**Sphingolipids in human liver across stages of nonalcoholic fatty liver disease**

Surgical liver biopsies from patients with histologically normal liver, simple steatosis, nonalcoholic steatohepatitis (NASH) or cirrhosis were analysed by targeted mass spectrometry for sphingolipids. These include ceramides and dihydroceramides, their glycosylated and phosphocholine forms, sphingoid bases and their phosphates. Names with a single oxygen on the sphingoid base (such as 18:0;O or 18:1;O) are 1-deoxy species, which form when serine palmitoyltransferase uses alanine instead of serine and which cannot be converted into complex sphingolipids.

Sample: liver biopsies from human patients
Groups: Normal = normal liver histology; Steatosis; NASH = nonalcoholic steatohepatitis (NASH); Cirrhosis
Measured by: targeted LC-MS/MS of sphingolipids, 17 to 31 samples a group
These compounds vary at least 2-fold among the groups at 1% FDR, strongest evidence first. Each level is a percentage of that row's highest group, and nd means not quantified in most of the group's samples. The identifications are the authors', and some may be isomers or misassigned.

Sphingosine 1-phosphate: Normal = 97, Steatosis = 83, NASH = 100, Cirrhosis = 30
Cer 18:0;O/18:0: Normal = 55, Steatosis = 56, NASH = 100, Cirrhosis = 26
Cer 18:0;O/22:0: Normal = 38, Steatosis = 58, NASH = 100, Cirrhosis = 21
Cer 18:1;O2/22:0: Normal = 98, Steatosis = 88, NASH = 100, Cirrhosis = 42
Cer 18:0;O/24:0: Normal = 36, Steatosis = 48, NASH = 100, Cirrhosis = 17
Cer 18:0;O/20:0: Normal = 43, Steatosis = 49, NASH = 100, Cirrhosis = 24
Cer 18:1;O2/24:0: Normal = 89, Steatosis = 96, NASH = 100, Cirrhosis = 47
Cer with a 18:0 acyl chain: Normal = 95, Steatosis = 97, NASH = 100, Cirrhosis = 44
Cer 18:1;O/22:0: Normal = 67, Steatosis = 80, NASH = 100, Cirrhosis = 41
Sphingosine: Normal = 62, Steatosis = 100, NASH = 80, Cirrhosis = 45
Cer 18:1;O/18:0: Normal = 70, Steatosis = 82, NASH = 100, Cirrhosis = 46
Cer 18:1;O/24:0: Normal = 62, Steatosis = 80, NASH = 100, Cirrhosis = 47
Cer 18:0;O/16:0: Normal = 64, Steatosis = 69, NASH = 100, Cirrhosis = 45

Most of the lipids that vary are highest in NASH, especially 1-deoxydihydroceramides with 16:0 to 24:0 acyl chains, which in normal and steatotic liver sit at roughly a third to two thirds of their NASH level. Sphingosine 1-phosphate is similar across normal, steatotic and NASH liver but is about a third of that in cirrhosis, and most ceramides are also lowest there. Cirrhotic tissue is rich in scar tissue, so lower values per milligram partly reflect fewer hepatocytes.